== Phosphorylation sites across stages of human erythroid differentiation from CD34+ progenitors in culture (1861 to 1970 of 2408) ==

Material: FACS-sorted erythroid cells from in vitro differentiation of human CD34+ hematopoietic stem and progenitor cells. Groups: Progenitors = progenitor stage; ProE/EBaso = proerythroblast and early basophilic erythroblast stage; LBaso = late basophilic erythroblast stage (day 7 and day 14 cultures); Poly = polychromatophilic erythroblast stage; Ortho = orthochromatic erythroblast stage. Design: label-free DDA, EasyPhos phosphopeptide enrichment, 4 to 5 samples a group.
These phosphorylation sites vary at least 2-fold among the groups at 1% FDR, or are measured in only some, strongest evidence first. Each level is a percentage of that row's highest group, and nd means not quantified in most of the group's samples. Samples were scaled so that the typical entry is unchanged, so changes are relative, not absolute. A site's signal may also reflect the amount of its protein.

gene,residue,protein_id,name,Progenitors,ProE/EBaso,LBaso,Poly,Ortho
CIC,S1051,Q96RK0,Protein capicua homolog,nd,100,nd,nd,30
ULK1,S638,O75385,Serine/threonine-protein kinase ULK1,33,31,34,52,100
RALGAPB,S359,Q86X10,Ral GTPase-activating protein subunit beta,nd,32,nd,61,100
KLC2,S582,Q9H0B6,Kinesin light chain 2,100,57,54,44,42
HNRNPA1,S365,P09651,Heterogeneous nuclear ribonucleoprotein A1,100,96,52,40,nd
MTA1,S386,Q13330,Metastasis-associated protein MTA1,90,81,100,66,35
SON,S1783,P18583,Protein SON,nd,100,18,nd,20
LIG1,S201,P18858,DNA ligase 1,85,100,100,89,30
CCNYL1,S344,Q8N7R7,Cyclin-Y-like protein 1,57,43,51,65,100
DNAJC6,S662,O75061,Auxilin,34,70,73,84,100
PRKCQ,S685,Q04759,Protein kinase C theta type,100,42,38,44,45
PHACTR4,S344,Q8IZ21,Phosphatase and actin regulator 4,100,69,48,41,32
E2F4,T14,Q16254,Transcription factor E2F4,31,58,76,100,67
RBL2,S948,Q08999,Retinoblastoma-like protein 2,31,31,34,49,100
MAST3,S146,O60307,Microtubule-associated serine/threonine-protein kinase 3,nd,nd,nd,32,100
AAK1,S618,Q2M2I8,AP2-associated protein kinase 1,100,45,30,48,99
SYTL4,S274,Q96C24,Synaptotagmin-like protein 4,78,31,42,72,100
MAP3K7,S454,O43318,Mitogen-activated protein kinase kinase kinase 7,41,63,64,77,100
BCLAF1,S196,Q9NYF8,Bcl-2-associated transcription factor 1,35,56,66,61,100
STAG1,S24,Q8WVM7,Cohesin subunit SA-1,36,36,37,70,100
PCM1,T79,Q15154,Pericentriolar material 1 protein,52,100,76,84,31
MDM1,S683 and/or S686,Q8TC05,Nuclear protein MDM1,nd,nd,31,56,100
CDK7,S164,P50613,Cyclin-dependent kinase 7,100,85,68,41,39
VAPB,S160,O95292,Vesicle-associated membrane protein-associated protein B/C,50,31,45,47,100
KIF20A,S532,O95235,Kinesin-like protein KIF20A,41,62,92,100,42
BAZ2A,S1770,Q9UIF9,Bromodomain adjacent to zinc finger domain protein 2A,50,42,38,40,100
WDHD1,S958,O75717,WD repeat and HMG-box DNA-binding protein 1,34,61,99,100,nd
BAP1,S369,Q92560,Ubiquitin carboxyl-terminal hydrolase BAP1,46,52,57,95,100
RLIM,S228,Q9NVW2,E3 ubiquitin-protein ligase RLIM,96,100,79,45,42
RPS6KA1,S363,Q15418,Ribosomal protein S6 kinase alpha-1,100,64,41,30,38
CEP170,S379,Q5SW79,Centrosomal protein of 170 kDa,100,78,69,50,33
NFIC,S333,P08651,Nuclear factor 1 C-type,89,100,71,62,41
ZNF638,S1401,Q14966,Zinc finger protein 638,75,90,100,93,37
TJP2,S130,Q9UDY2,Tight junction protein 2,37,76,100,88,96
CHD3,S597,Q12873,Chromodomain-helicase-DNA-binding protein 3,100,nd,40,32,nd
ANK1,S794,P16157,Ankyrin-1,nd,nd,nd,36,100
SLC4A7,S1176,Q9Y6M7,Sodium bicarbonate cotransporter 3,100,37,33,nd,nd
OCIAD1,S108,Q9NX40,OCIA domain-containing protein 1,59,100,76,31,nd
TBC1D9B,S432,Q66K14,TBC1 domain family member 9B,100,38,33,35,75
RB1CC1,S243,Q8TDY2,RB1-inducible coiled-coil protein 1,nd,nd,nd,33,100
TP53BP1,S265,Q12888,TP53-binding protein 1,100,83,73,55,47
KSR1,S311,Q8IVT5,Kinase suppressor of Ras 1,100,47,38,36,33
EFR3A,S694,Q14156,Protein EFR3 homolog A,100,54,40,35,48
CLASP2,S370,O75122,CLIP-associating protein 2,100,73,65,57,44
FAM53C,S122,Q9NYF3,Protein FAM53C,60,51,38,35,100
MAP7D1,S544 and/or S548,Q3KQU3,MAP7 domain-containing protein 1,100,89,54,34,nd
KANK2,T176,Q63ZY3,KN motif and ankyrin repeat domain-containing protein 2,49,35,42,62,100
POC5,S105,Q8NA72,Centrosomal protein POC5,nd,36,47,48,100
SLK,S347,Q9H2G2,STE20-like serine/threonine-protein kinase,42,68,60,32,100
WAPL,S226,Q7Z5K2,Wings apart-like protein homolog,77,100,93,86,42
PPIP5K2,S1172,O43314,Inositol hexakisphosphate and diphosphoinositol-pentakisphosphate kinase 2,33,45,60,71,100
EPRS1,S434,P07814,Bifunctional glutamate/proline--tRNA ligase,39,38,48,62,100
CSF1,S533,P09603,Macrophage colony-stimulating factor 1,100,34,nd,nd,nd
CLTC,S1494,Q00610,Clathrin heavy chain 1,68,39,41,40,100
STIM2,S631,Q9P246,Stromal interaction molecule 2,100,36,nd,nd,nd
DNMT1,S714,P26358,DNA (cytosine-5)-methyltransferase 1,98,99,100,91,45
BAZ1A,S1413,Q9NRL2,Bromodomain adjacent to zinc finger domain protein 1A,99,100,99,81,44
SRRM2,S1541,Q9UQ35,Serine/arginine repetitive matrix protein 2,100,90,85,56,33
IRF2BP2,S175,Q7Z5L9,Interferon regulatory factor 2-binding protein 2,100,100,92,60,45
BCLAF3,S15 and/or S17,A2AJT9,BCLAF1 and THRAP3 family member 3,100,71,57,48,33
BCL2L13,S444,Q9BXK5,Bcl-2-like protein 13,44,45,39,48,100
UBQLN4,S114,Q9NRR5,Ubiquilin-4,100,87,43,25,nd
CIZ1,S838,Q9ULV3,Cip1-interacting zinc finger protein,70,82,100,69,41
SPAG5,S135,Q96R06,Sperm-associated antigen 5,32,53,63,100,52
EPB41L2,S550,O43491,Band 4.1-like protein 2,100,73,31,nd,nd
DAB2IP,S978,Q5VWQ8,Disabled homolog 2-interacting protein,93,100,93,94,35
DENND4C,S1293,Q5VZ89,DENN domain-containing protein 4C,37,38,46,100,93
ATP5F1B,S529,P06576,"ATP synthase F(1) complex subunit beta, mitochondrial",35,35,34,49,100
PNN,S66,Q9H307,Pinin,100,52,45,36,42
ZZEF1,S2444,O43149,Zinc finger ZZ-type and EF-hand domain-containing protein 1,64,42,50,48,100
GLI4,S86,P10075,Zinc finger protein GLI4,98,100,96,93,46
PSMA5,S16,P28066,Proteasome subunit alpha type-5,41,47,56,nd,100
EMSY,T207,Q7Z589,BRCA2-interacting transcriptional repressor EMSY,100,73,52,nd,33
GIGYF1,S24,O75420,GRB10-interacting GYF protein 1,32,68,90,100,55
COG1,S459,Q8WTW3,Conserved oligomeric Golgi complex subunit 1,83,44,49,63,100
RANBP2,T1396,P49792,E3 SUMO-protein ligase RanBP2,43,49,62,76,100
DENND1A,T707,Q8TEH3,DENN domain-containing protein 1A,40,32,34,37,100
GMPR,S345,P36959,GMP reductase 1,nd,nd,34,36,100
HUWE1,S3757,Q7Z6Z7,E3 ubiquitin-protein ligase HUWE1,33,39,40,44,100
ARVCF,T872,O00192,Splicing regulator ARVCF,nd,39,56,82,100
MYO9B,S1290,Q13459,Unconventional myosin-IXb,100,50,45,36,52
CHMP3,S200,Q9Y3E7,Charged multivesicular body protein 3,39,46,45,53,100
BAZ2A,S1397,Q9UIF9,Bromodomain adjacent to zinc finger domain protein 2A,48,48,52,63,100
RAD23B,S160,P54727,UV excision repair protein RAD23 homolog B,59,44,47,49,100
PRKRA,S18,O75569,Interferon-inducible double-stranded RNA-dependent protein kinase activator A,100,50,44,32,44
CTTN,S418,Q14247,Src substrate cortactin,37,52,51,74,100
GOLGA4,T31,Q13439,Golgin subfamily A member 4,nd,25,38,47,100
CCDC86,S18,Q9H6F5,Coiled-coil domain-containing protein 86,100,78,66,40,41
MKI67,S2588,P46013,Proliferation marker protein Ki-67,35,33,55,79,100
ACIN1,S714,Q9UKV3,Apoptotic chromatin condensation inducer in the nucleus,62,81,99,100,36
E2F8,S664,A0AVK6,Transcription factor E2F8,38,44,68,100,nd
MICALL1,S578,Q8N3F8,MICAL-like protein 1,100,75,68,46,40
SETD2,S2080 and/or S2082,Q9BYW2,Histone-lysine N-methyltransferase SETD2,100,95,89,64,41
UNK,S447,Q9C0B0,RING finger protein unkempt homolog,79,56,35,59,100
SF3B1,S488,O75533,Splicing factor 3B subunit 1,35,39,56,65,100
ECT2,S367,Q9H8V3,Protein ECT2,34,nd,48,100,89
SCRIB,S1475,A0A0G2JNZ2,Protein scribble homolog,100,68,53,47,41
NFIA,S280,Q12857,Nuclear factor 1 A-type,32,58,69,91,100
CD44,S686,P16070,CD44 antigen,55,38,42,78,100
BAD,S75,Q92934,Bcl2-associated agonist of cell death,41,70,72,72,100
OGFR,S525,Q9NZT2,Opioid growth factor receptor,100,69,56,43,33
PKN2,S302,Q16513,Serine/threonine-protein kinase N2,nd,nd,39,88,100
STK26,S4,Q9P289,Serine/threonine-protein kinase 26,100,68,53,37,35
NUP214,S1023,P35658,Nuclear pore complex protein Nup214,100,42,41,41,54
GPATCH2,S115 and/or S117,Q9NW75,G patch domain-containing protein 2,92,100,92,86,37
TCOF1,S1257,Q13428,Treacle protein,100,85,86,77,43
CDKN1A,S130,P38936,Cyclin-dependent kinase inhibitor 1,70,93,100,46,33
MDM1,S263,Q8TC05,Nuclear protein MDM1,36,37,61,83,100
CDCA3,S87,Q99618,Cell division cycle-associated protein 3,37,48,77,100,58
ELOA,S125,Q14241,Elongin-A,100,87,81,59,36